Title: Escherichia coli BW25113 and LY177 proteomes in glucose minimal medium with arginine or casamino acids (1 to 173 of 347)

Whole-cell proteomes were measured for Escherichia coli BW25113 and for LY177, a laboratory strain from earlier single-particle tracking work, during exponential growth in M9 minimal medium with glucose. LY177 was also grown with added L-arginine or casamino acids. Arginine represses its own biosynthetic genes through the ArgR repressor, and casamino acids supply most amino acids, so cells can shut down many biosynthetic pathways.

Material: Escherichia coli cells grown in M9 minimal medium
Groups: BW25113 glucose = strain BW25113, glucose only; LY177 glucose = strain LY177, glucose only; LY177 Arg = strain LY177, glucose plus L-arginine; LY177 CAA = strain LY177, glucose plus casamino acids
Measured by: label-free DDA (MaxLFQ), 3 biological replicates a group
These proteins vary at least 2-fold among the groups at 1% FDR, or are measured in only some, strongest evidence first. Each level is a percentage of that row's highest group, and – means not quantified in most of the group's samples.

ilvC (Ketol-acid reductoisomerase (NADP(+))): BW25113 glucose = 100, LY177 glucose = 75, LY177 Arg = 67, LY177 CAA = <1; livJ (Leu/Ile/Val-binding protein): BW25113 glucose = 80, LY177 glucose = 100, LY177 Arg = 100, LY177 CAA = <1; gdhA (NADP-specific glutamate dehydrogenase): BW25113 glucose = 100, LY177 glucose = 26, LY177 Arg = 24, LY177 CAA = <1; livK (Leucine-specific-binding protein): BW25113 glucose = 88, LY177 glucose = 83, LY177 Arg = 100, LY177 CAA = 2; metE (5-methyltetrahydropteroyltriglutamate--homocysteine methyltransferase): BW25113 glucose = 100, LY177 glucose = 73, LY177 Arg = 76, LY177 CAA = 3; metF (5,10-methylenetetrahydrofolate reductase): BW25113 glucose = 100, LY177 glucose = 95, LY177 Arg = 81, LY177 CAA = 3; putA (Bifunctional protein PutA): BW25113 glucose = <1, LY177 glucose = –, LY177 Arg = –, LY177 CAA = 100; artJ (ABC transporter arginine-binding protein 1): BW25113 glucose = 100, LY177 glucose = 83, LY177 Arg = 6, LY177 CAA = 3; lysC (Lysine-sensitive aspartokinase 3): BW25113 glucose = 100, LY177 glucose = 93, LY177 Arg = 85, LY177 CAA = 4; argB (Acetylglutamate kinase): BW25113 glucose = 100, LY177 glucose = 89, LY177 Arg = 3, LY177 CAA = <1; leuB (3-isopropylmalate dehydrogenase): BW25113 glucose = 93, LY177 glucose = 100, LY177 Arg = 93, LY177 CAA = 5; leuD (3-isopropylmalate dehydratase small subunit): BW25113 glucose = 78, LY177 glucose = 95, LY177 Arg = 100, LY177 CAA = 5; ybdL (Methionine aminotransferase): BW25113 glucose = 99, LY177 glucose = 100, LY177 Arg = 59, LY177 CAA = 1; tabA (Toxin-antitoxin biofilm protein TabA): BW25113 glucose = 100, LY177 glucose = 7, LY177 Arg = 6, LY177 CAA = 4; recA (Protein RecA): BW25113 glucose = 100, LY177 glucose = 8, LY177 Arg = 10, LY177 CAA = 19; argH (Argininosuccinate lyase): BW25113 glucose = 100, LY177 glucose = 56, LY177 Arg = –, LY177 CAA = <1; dadA (D-amino acid dehydrogenase): BW25113 glucose = 2, LY177 glucose = 3, LY177 Arg = 2, LY177 CAA = 100; kbl (2-amino-3-ketobutyrate coenzyme A ligase): BW25113 glucose = –, LY177 glucose = 3, LY177 Arg = –, LY177 CAA = 100; metAS (Homoserine O-succinyltransferase): BW25113 glucose = 99, LY177 glucose = 100, LY177 Arg = 87, LY177 CAA = 5; argE (Acetylornithine deacetylase): BW25113 glucose = 100, LY177 glucose = 83, LY177 Arg = 20, LY177 CAA = 9; leuC (3-isopropylmalate dehydratase large subunit): BW25113 glucose = 88, LY177 glucose = 100, LY177 Arg = 94, LY177 CAA = 5; leuA (2-isopropylmalate synthase): BW25113 glucose = 100, LY177 glucose = 79, LY177 Arg = 81, LY177 CAA = 6; argD (Acetylornithine/succinyldiaminopimelate aminotransferase): BW25113 glucose = 100, LY177 glucose = 66, LY177 Arg = 9, LY177 CAA = 6; argT (Lysine/arginine/ornithine-binding periplasmic protein): BW25113 glucose = 96, LY177 glucose = 100, LY177 Arg = 75, LY177 CAA = 12; metB (Cystathionine gamma-synthase): BW25113 glucose = 100, LY177 glucose = 93, LY177 Arg = 59, LY177 CAA = 7.
mmuM (Homocysteine S-methyltransferase): BW25113 glucose = 100, LY177 glucose = 90, LY177 Arg = 71, LY177 CAA = 12; tdh (L-threonine 3-dehydrogenase): BW25113 glucose = 14, LY177 glucose = 16, LY177 Arg = 15, LY177 CAA = 100; argG (Argininosuccinate synthase): BW25113 glucose = 100, LY177 glucose = 82, LY177 Arg = 16, LY177 CAA = 10; eco (Ecotin): BW25113 glucose = 12, LY177 glucose = 19, LY177 Arg = 16, LY177 CAA = 100; gcvP (Glycine dehydrogenase (decarboxylating)): BW25113 glucose = 29, LY177 glucose = 13, LY177 Arg = 19, LY177 CAA = 100; metQ (D-methionine-binding lipoprotein MetQ): BW25113 glucose = 95, LY177 glucose = 100, LY177 Arg = 99, LY177 CAA = 12; potF (Putrescine-binding periplasmic protein PotF): BW25113 glucose = 79, LY177 glucose = 100, LY177 Arg = 73, LY177 CAA = 14; lysA (Diaminopimelate decarboxylase): BW25113 glucose = 100, LY177 glucose = 88, LY177 Arg = 92, LY177 CAA = 16; ddlA (D-alanine--D-alanine ligase A): BW25113 glucose = 21, LY177 glucose = 20, LY177 Arg = 22, LY177 CAA = 100; ilvN (Acetolactate synthase isozyme 1 small subunit): BW25113 glucose = 100, LY177 glucose = 84, LY177 Arg = 74, LY177 CAA = 14; hcxB (Hydroxycarboxylate dehydrogenase B): BW25113 glucose = 100, LY177 glucose = 94, LY177 Arg = 88, LY177 CAA = 19; nlpA (Lipoprotein 28): BW25113 glucose = 95, LY177 glucose = 89, LY177 Arg = 100, LY177 CAA = 20; hisJ (Histidine-binding periplasmic protein): BW25113 glucose = 95, LY177 glucose = 100, LY177 Arg = 35, LY177 CAA = 20; dppA (Dipeptide-binding protein): BW25113 glucose = 78, LY177 glucose = 91, LY177 Arg = 100, LY177 CAA = 18; pheA (Bifunctional chorismate mutase/prephenate dehydratase): BW25113 glucose = 100, LY177 glucose = 24, LY177 Arg = 23, LY177 CAA = 13; dadX (Alanine racemase, catabolic): BW25113 glucose = 18, LY177 glucose = 21, LY177 Arg = 14, LY177 CAA = 100; pntA (NAD(P) transhydrogenase subunit alpha): BW25113 glucose = 100, LY177 glucose = 42, LY177 Arg = 47, LY177 CAA = 15; ilvB (Acetolactate synthase isozyme 1 large subunit): BW25113 glucose = 100, LY177 glucose = 53, LY177 Arg = 62, LY177 CAA = 17; aroF (Phospho-2-dehydro-3-deoxyheptonate aldolase, Tyr-sensitive): BW25113 glucose = 100, LY177 glucose = 52, LY177 Arg = 58, LY177 CAA = 12; hisC (Histidinol-phosphate aminotransferase): BW25113 glucose = 98, LY177 glucose = 100, LY177 Arg = 63, LY177 CAA = 23; gatB (PTS system galactitol-specific EIIB component): BW25113 glucose = 100, LY177 glucose = 67, LY177 Arg = 68, LY177 CAA = 18; yiaD (Probable lipoprotein YiaD): BW25113 glucose = 15, LY177 glucose = 24, LY177 Arg = 25, LY177 CAA = 100; yfcF (Glutathione S-transferase YfcF): BW25113 glucose = 76, LY177 glucose = 100, LY177 Arg = 78, LY177 CAA = 23; metC (Cystathionine beta-lyase MetC): BW25113 glucose = 100, LY177 glucose = 78, LY177 Arg = 65, LY177 CAA = 15; yeaG (Serine/threonine kinase YeaG): BW25113 glucose = 100, LY177 glucose = 80, LY177 Arg = 75, LY177 CAA = 20.
cusR (Transcriptional regulatory protein CusR): BW25113 glucose = 61, LY177 glucose = 100, LY177 Arg = 65, LY177 CAA = 13; gltB (Glutamate synthase [NADPH] large chain): BW25113 glucose = 100, LY177 glucose = 34, LY177 Arg = 36, LY177 CAA = 14; pqqL (Probable zinc protease PqqL): BW25113 glucose = 100, LY177 glucose = 71, LY177 Arg = 66, LY177 CAA = 11; serA (D-3-phosphoglycerate dehydrogenase): BW25113 glucose = 100, LY177 glucose = 76, LY177 Arg = 86, LY177 CAA = 24; folE (GTP cyclohydrolase 1): BW25113 glucose = 100, LY177 glucose = 53, LY177 Arg = 51, LY177 CAA = 15; yedP (Mannosyl-3-phosphoglycerate phosphatase): BW25113 glucose = 56, LY177 glucose = 100, LY177 Arg = 68, LY177 CAA = 22; gatA (PTS system galactitol-specific EIIA component): BW25113 glucose = 100, LY177 glucose = 84, LY177 Arg = 81, LY177 CAA = 23; lysU (Lysine--tRNA ligase, heat inducible): BW25113 glucose = 30, LY177 glucose = 23, LY177 Arg = 27, LY177 CAA = 100; sodC (Superoxide dismutase [Cu-Zn]): BW25113 glucose = 61, LY177 glucose = 100, LY177 Arg = 69, LY177 CAA = 13; pckA (Phosphoenolpyruvate carboxykinase (ATP)): BW25113 glucose = 27, LY177 glucose = 31, LY177 Arg = 27, LY177 CAA = 100; asd (Aspartate-semialdehyde dehydrogenase): BW25113 glucose = 83, LY177 glucose = 100, LY177 Arg = 95, LY177 CAA = 27; gcvT (Aminomethyltransferase): BW25113 glucose = 30, LY177 glucose = 24, LY177 Arg = 27, LY177 CAA = 100; sbp (Sulfate-binding protein): BW25113 glucose = 80, LY177 glucose = 85, LY177 Arg = 100, LY177 CAA = 27; ilvD (Dihydroxy-acid dehydratase): BW25113 glucose = 100, LY177 glucose = 76, LY177 Arg = 98, LY177 CAA = 24; hisH (Imidazole glycerol phosphate synthase subunit HisH): BW25113 glucose = 77, LY177 glucose = 100, LY177 Arg = 65, LY177 CAA = 26; thrB (Homoserine kinase): BW25113 glucose = 89, LY177 glucose = 100, LY177 Arg = 97, LY177 CAA = 24; hisF (Imidazole glycerol phosphate synthase subunit HisF): BW25113 glucose = 76, LY177 glucose = 100, LY177 Arg = 61, LY177 CAA = 25; hisD (Histidinol dehydrogenase): BW25113 glucose = 94, LY177 glucose = 100, LY177 Arg = 67, LY177 CAA = 26; yghU (Disulfide-bond oxidoreductase YghU): BW25113 glucose = 79, LY177 glucose = 100, LY177 Arg = 83, LY177 CAA = 29; mglB (D-galactose/methyl-galactoside binding periplasmic protein MglB): BW25113 glucose = 100, LY177 glucose = 80, LY177 Arg = 67, LY177 CAA = 26; curA (NADPH-dependent curcumin reductase): BW25113 glucose = 71, LY177 glucose = 100, LY177 Arg = 82, LY177 CAA = 28; thrC (Threonine synthase): BW25113 glucose = 82, LY177 glucose = 93, LY177 Arg = 100, LY177 CAA = 25; hisA (1-(5-phosphoribosyl)-5-[(5-phosphoribosylamino)methylideneamino] imidazole-4-carboxamide isomerase): BW25113 glucose = 79, LY177 glucose = 100, LY177 Arg = 66, LY177 CAA = 29; thrA (Bifunctional aspartokinase/homoserine dehydrogenase 1): BW25113 glucose = 100, LY177 glucose = 62, LY177 Arg = 54, LY177 CAA = 24; ydhS (Uncharacterized protein YdhS): BW25113 glucose = 75, LY177 glucose = 100, LY177 Arg = 95, LY177 CAA = 29.
hchA (Protein/nucleic acid deglycase 1): BW25113 glucose = 77, LY177 glucose = 82, LY177 Arg = 100, LY177 CAA = 25; asnA (Aspartate--ammonia ligase): BW25113 glucose = 29, LY177 glucose = 26, LY177 Arg = 28, LY177 CAA = 100; yniA (Probable ketoamine kinase YniA): BW25113 glucose = 75, LY177 glucose = 100, LY177 Arg = 77, LY177 CAA = 23; ECP_4445 (30S ribosomal protein S6): BW25113 glucose = 15, LY177 glucose = 27, LY177 Arg = 39, LY177 CAA = 100; aroG (Phospho-2-dehydro-3-deoxyheptonate aldolase, Phe-sensitive): BW25113 glucose = 97, LY177 glucose = 93, LY177 Arg = 100, LY177 CAA = 24; pntB (NAD(P) transhydrogenase subunit beta): BW25113 glucose = 100, LY177 glucose = 39, LY177 Arg = 40, LY177 CAA = 17; pheT (Phenylalanine--tRNA ligase beta subunit): BW25113 glucose = 100, LY177 glucose = 25, LY177 Arg = 22, LY177 CAA = 24; slp (Outer membrane protein Slp): BW25113 glucose = 27, LY177 glucose = 83, LY177 Arg = 77, LY177 CAA = 100; serC (Phosphoserine aminotransferase): BW25113 glucose = 92, LY177 glucose = 100, LY177 Arg = 95, LY177 CAA = 31; dcyD (D-cysteine desulfhydrase): BW25113 glucose = 89, LY177 glucose = 92, LY177 Arg = 100, LY177 CAA = 33; ompF (Outer membrane porin F): BW25113 glucose = 100, LY177 glucose = 48, LY177 Arg = 62, LY177 CAA = 19; panZ (PanD regulatory factor): BW25113 glucose = 29, LY177 glucose = 39, LY177 Arg = 46, LY177 CAA = 100; yecF (Uncharacterized protein YecF): BW25113 glucose = 22, LY177 glucose = 78, LY177 Arg = 96, LY177 CAA = 100; gadA/gadB (Glutamate decarboxylase alpha): BW25113 glucose = 15, LY177 glucose = 61, LY177 Arg = 58, LY177 CAA = 100; add (Adenosine deaminase): BW25113 glucose = 74, LY177 glucose = 100, LY177 Arg = 74, LY177 CAA = 33; yceI (Protein YceI): BW25113 glucose = 81, LY177 glucose = 100, LY177 Arg = 76, LY177 CAA = 32; malM (Maltose operon periplasmic protein): BW25113 glucose = 72, LY177 glucose = 100, LY177 Arg = 85, LY177 CAA = 29; gltA (Citrate synthase): BW25113 glucose = 100, LY177 glucose = 48, LY177 Arg = 40, LY177 CAA = 23; yfaY (NMN amidohydrolase-like protein YfaY): BW25113 glucose = 23, LY177 glucose = 14, LY177 Arg = 18, LY177 CAA = 100; ilvE (Branched-chain-amino-acid aminotransferase): BW25113 glucose = 100, LY177 glucose = 66, LY177 Arg = 80, LY177 CAA = 27; hdeB (Acid stress chaperone HdeB): BW25113 glucose = 18, LY177 glucose = 100, LY177 Arg = 70, LY177 CAA = 72; oppF (Oligopeptide transport ATP-binding protein OppF): BW25113 glucose = 19, LY177 glucose = 18, LY177 Arg = 24, LY177 CAA = 100; ycgM (Oxaloacetate tautomerase YcgM): BW25113 glucose = 78, LY177 glucose = 100, LY177 Arg = 77, LY177 CAA = 28; rplT (Large ribosomal subunit protein bL20): BW25113 glucose = 100, LY177 glucose = 27, LY177 Arg = 26, LY177 CAA = 55; talA (Transaldolase A): BW25113 glucose = 68, LY177 glucose = 100, LY177 Arg = 86, LY177 CAA = 35.
aceB (Malate synthase A): BW25113 glucose = 81, LY177 glucose = 100, LY177 Arg = 87, LY177 CAA = 33; ysgA (Putative carboxymethylenebutenolidase): BW25113 glucose = 80, LY177 glucose = 100, LY177 Arg = 92, LY177 CAA = 27; gatY (D-tagatose-1,6-bisphosphate aldolase subunit GatY): BW25113 glucose = 91, LY177 glucose = 100, LY177 Arg = 87, LY177 CAA = 20; mqo (Malate:quinone oxidoreductase): BW25113 glucose = 57, LY177 glucose = 31, LY177 Arg = 28, LY177 CAA = 100; lipA (Lipoyl synthase): BW25113 glucose = 29, LY177 glucose = 25, LY177 Arg = 25, LY177 CAA = 100; hisB (Histidine biosynthesis bifunctional protein HisB): BW25113 glucose = 100, LY177 glucose = 64, LY177 Arg = 45, LY177 CAA = 23; gltI (Glutamate/aspartate import solute-binding protein): BW25113 glucose = 84, LY177 glucose = 100, LY177 Arg = 93, LY177 CAA = 33; ilvA (L-threonine dehydratase biosynthetic IlvA): BW25113 glucose = 100, LY177 glucose = 71, LY177 Arg = 70, LY177 CAA = 29; rapA (RNA polymerase-associated protein RapA): BW25113 glucose = 46, LY177 glucose = 22, LY177 Arg = 27, LY177 CAA = 100; ynhG (Probable L,D-transpeptidase YnhG): BW25113 glucose = 89, LY177 glucose = 100, LY177 Arg = 86, LY177 CAA = 31; purF (Amidophosphoribosyltransferase): BW25113 glucose = 75, LY177 glucose = 31, LY177 Arg = 30, LY177 CAA = 100; qorA (Quinone oxidoreductase 1): BW25113 glucose = 77, LY177 glucose = 100, LY177 Arg = 79, LY177 CAA = 35; ybeL (Uncharacterized protein YbeL): BW25113 glucose = 62, LY177 glucose = 100, LY177 Arg = 77, LY177 CAA = 30; gltD (Glutamate synthase [NADPH] small chain): BW25113 glucose = 93, LY177 glucose = 100, LY177 Arg = 84, LY177 CAA = 25; ydiZ (Uncharacterized protein YdiZ): BW25113 glucose = 71, LY177 glucose = 100, LY177 Arg = 73, LY177 CAA = 27; tdcF (Putative reactive intermediate deaminase TdcF): BW25113 glucose = 33, LY177 glucose = 52, LY177 Arg = 63, LY177 CAA = 100; wrbA (NAD(P)H dehydrogenase (quinone)): BW25113 glucose = 72, LY177 glucose = 100, LY177 Arg = 90, LY177 CAA = 38; tyrA (T-protein): BW25113 glucose = 100, LY177 glucose = 55, LY177 Arg = 52, LY177 CAA = 22; osmC (Peroxiredoxin OsmC): BW25113 glucose = 67, LY177 glucose = 100, LY177 Arg = 71, LY177 CAA = 32; fbaB (Fructose-bisphosphate aldolase class 1): BW25113 glucose = 100, LY177 glucose = 66, LY177 Arg = 62, LY177 CAA = 28; pheS (Phenylalanine--tRNA ligase alpha subunit): BW25113 glucose = 100, LY177 glucose = 25, LY177 Arg = 26, LY177 CAA = 29; metL (Bifunctional aspartokinase/homoserine dehydrogenase 2): BW25113 glucose = 100, LY177 glucose = 70, LY177 Arg = 51, LY177 CAA = 26; aroH (Phospho-2-dehydro-3-deoxyheptonate aldolase, Trp-sensitive): BW25113 glucose = 41, LY177 glucose = 30, LY177 Arg = 33, LY177 CAA = 100; acs (Acetyl-coenzyme A synthetase): BW25113 glucose = 93, LY177 glucose = 100, LY177 Arg = 87, LY177 CAA = 28; aroM (Protein AroM): BW25113 glucose = 75, LY177 glucose = 97, LY177 Arg = 100, LY177 CAA = 33.
hisG (ATP phosphoribosyltransferase): BW25113 glucose = 100, LY177 glucose = 94, LY177 Arg = 71, LY177 CAA = 30; ppc (Phosphoenolpyruvate carboxylase): BW25113 glucose = 100, LY177 glucose = 42, LY177 Arg = 39, LY177 CAA = 31; malE (Maltose/maltodextrin-binding periplasmic protein): BW25113 glucose = 65, LY177 glucose = 100, LY177 Arg = 85, LY177 CAA = 36; yahK (Aldehyde reductase YahK): BW25113 glucose = 72, LY177 glucose = 100, LY177 Arg = 92, LY177 CAA = 39; tyrB (Aromatic-amino-acid aminotransferase): BW25113 glucose = 87, LY177 glucose = 100, LY177 Arg = 98, LY177 CAA = 41; otsB (Trehalose-6-phosphate phosphatase): BW25113 glucose = 61, LY177 glucose = 100, LY177 Arg = 94, LY177 CAA = 33; yedF (Putative sulfur carrier protein YedF): BW25113 glucose = 100, LY177 glucose = 75, LY177 Arg = 76, LY177 CAA = 34; ydcL (Uncharacterized lipoprotein YdcL): BW25113 glucose = 83, LY177 glucose = 99, LY177 Arg = 100, LY177 CAA = 36; yciW (Uncharacterized protein YciW): BW25113 glucose = 85, LY177 glucose = 80, LY177 Arg = 100, LY177 CAA = 36; yehZ (Glycine betaine-binding protein YehZ): BW25113 glucose = 74, LY177 glucose = 100, LY177 Arg = 86, LY177 CAA = 36; ptsG (PTS system glucose-specific EIICB component): BW25113 glucose = 100, LY177 glucose = 30, LY177 Arg = 32, LY177 CAA = 37; lpxT (Lipid A 1-diphosphate synthase): BW25113 glucose = 31, LY177 glucose = –, LY177 Arg = –, LY177 CAA = 100; hisI (Histidine biosynthesis bifunctional protein HisIE): BW25113 glucose = 100, LY177 glucose = 82, LY177 Arg = 65, LY177 CAA = 34; yghA (Uncharacterized oxidoreductase YghA): BW25113 glucose = 62, LY177 glucose = 100, LY177 Arg = 84, LY177 CAA = 34; hiuH (5-hydroxyisourate hydrolase): BW25113 glucose = 44, LY177 glucose = 100, LY177 Arg = 30, LY177 CAA = –; cysP (Thiosulfate-binding protein): BW25113 glucose = 92, LY177 glucose = 100, LY177 Arg = 90, LY177 CAA = 41; aphA (Class B acid phosphatase): BW25113 glucose = 40, LY177 glucose = 32, LY177 Arg = 37, LY177 CAA = 100; fabB (3-oxoacyl-[acyl-carrier-protein] synthase 1): BW25113 glucose = 100, LY177 glucose = 34, LY177 Arg = 38, LY177 CAA = 42; pliG (Inhibitor of g-type lysozyme): BW25113 glucose = 87, LY177 glucose = 100, LY177 Arg = 79, LY177 CAA = 32; tam (Trans-aconitate 2-methyltransferase): BW25113 glucose = 71, LY177 glucose = 100, LY177 Arg = 80, LY177 CAA = 37; trpA (Tryptophan synthase alpha chain): BW25113 glucose = 62, LY177 glucose = 46, LY177 Arg = 44, LY177 CAA = 100; adhE (Bifunctional aldehyde-alcohol dehydrogenase AdhE): BW25113 glucose = 100, LY177 glucose = 53, LY177 Arg = 45, LY177 CAA = 28; ynjE (Thiosulfate sulfurtransferase YnjE): BW25113 glucose = 82, LY177 glucose = 100, LY177 Arg = 95, LY177 CAA = 26; trpE (Anthranilate synthase component 1): BW25113 glucose = 80, LY177 glucose = 30, LY177 Arg = 26, LY177 CAA = 100; rpsC (Small ribosomal subunit protein uS3): BW25113 glucose = 100, LY177 glucose = 29, LY177 Arg = 27, LY177 CAA = 61.
aroA (3-phosphoshikimate 1-carboxyvinyltransferase): BW25113 glucose = 83, LY177 glucose = 100, LY177 Arg = 97, LY177 CAA = 38; gstB (Glutathione S-transferase GstB): BW25113 glucose = 83, LY177 glucose = 100, LY177 Arg = 81, LY177 CAA = 38; trpGD (Bifunctional protein TrpGD): BW25113 glucose = 100, LY177 glucose = 32, LY177 Arg = 25, LY177 CAA = 88; rpsD (Small ribosomal subunit protein uS4): BW25113 glucose = 100, LY177 glucose = 31, LY177 Arg = 32, LY177 CAA = 74; uvrY (Response regulator UvrY): BW25113 glucose = 38, LY177 glucose = 73, LY177 Arg = 72, LY177 CAA = 100; nanM (N-acetylneuraminate epimerase): BW25113 glucose = 93, LY177 glucose = 100, LY177 Arg = 81, LY177 CAA = 38; yciF (Protein YciF): BW25113 glucose = 68, LY177 glucose = 100, LY177 Arg = 86, LY177 CAA = 38; mnmG (tRNA uridine 5-carboxymethylaminomethyl modification enzyme MnmG): BW25113 glucose = 58, LY177 glucose = 34, LY177 Arg = 37, LY177 CAA = 100; carB (Carbamoyl phosphate synthase large chain): BW25113 glucose = 81, LY177 glucose = 41, LY177 Arg = 34, LY177 CAA = 100; ydhQ (Protein YdhQ): BW25113 glucose = 39, LY177 glucose = 50, LY177 Arg = 56, LY177 CAA = 100; fadA (3-ketoacyl-CoA thiolase FadA): BW25113 glucose = 100, LY177 glucose = 59, LY177 Arg = 59, LY177 CAA = 27; deaD (ATP-dependent RNA helicase DeaD): BW25113 glucose = 92, LY177 glucose = 31, LY177 Arg = 41, LY177 CAA = 100; modF (ABC transporter ATP-binding protein ModF): BW25113 glucose = 100, LY177 glucose = 69, LY177 Arg = 69, LY177 CAA = 31; rplB (Large ribosomal subunit protein uL2): BW25113 glucose = 100, LY177 glucose = 31, LY177 Arg = 29, LY177 CAA = 62; tcyJ (L-cystine-binding protein TcyJ): BW25113 glucose = 80, LY177 glucose = 93, LY177 Arg = 100, LY177 CAA = 38; erfK (Probable L,D-transpeptidase ErfK/SrfK): BW25113 glucose = 64, LY177 glucose = 100, LY177 Arg = 90, LY177 CAA = 38; pta (Phosphate acetyltransferase): BW25113 glucose = 93, LY177 glucose = 39, LY177 Arg = 37, LY177 CAA = 100; kbp (Potassium binding protein Kbp): BW25113 glucose = 50, LY177 glucose = 100, LY177 Arg = 83, LY177 CAA = 28; ridA (2-iminobutanoate/2-iminopropanoate deaminase): BW25113 glucose = 37, LY177 glucose = 56, LY177 Arg = 53, LY177 CAA = 100; tcyP (L-cystine transporter TcyP): BW25113 glucose = 100, LY177 glucose = 30, LY177 Arg = 30, LY177 CAA = 51; yajO (1-deoxyxylulose-5-phosphate synthase YajO): BW25113 glucose = 87, LY177 glucose = 100, LY177 Arg = 92, LY177 CAA = 37; trpC (Tryptophan biosynthesis protein TrpCF): BW25113 glucose = 62, LY177 glucose = 39, LY177 Arg = 43, LY177 CAA = 100; grxB (Glutaredoxin 2): BW25113 glucose = 73, LY177 glucose = 100, LY177 Arg = 93, LY177 CAA = 41.

In LY177, arginine supplementation strongly lowers arginine biosynthesis enzymes (ArgB, ArgG, ArgD, ArgE, and ArgH, which is not detected with arginine) and the arginine-binding protein ArtJ. Casamino acids further lower branched-chain, methionine and lysine biosynthesis enzymes (IlvC, LeuA–D, MetE, MetF, LysC), while catabolic enzymes such as PutA, DadA, Tdh and Kbl rise. The two strains have different genetic backgrounds: several proteins, including RecA, TabA and GdhA, are much lower in LY177 than in BW25113 even on glucose alone, so strain-to-strain differences are not only nutritional.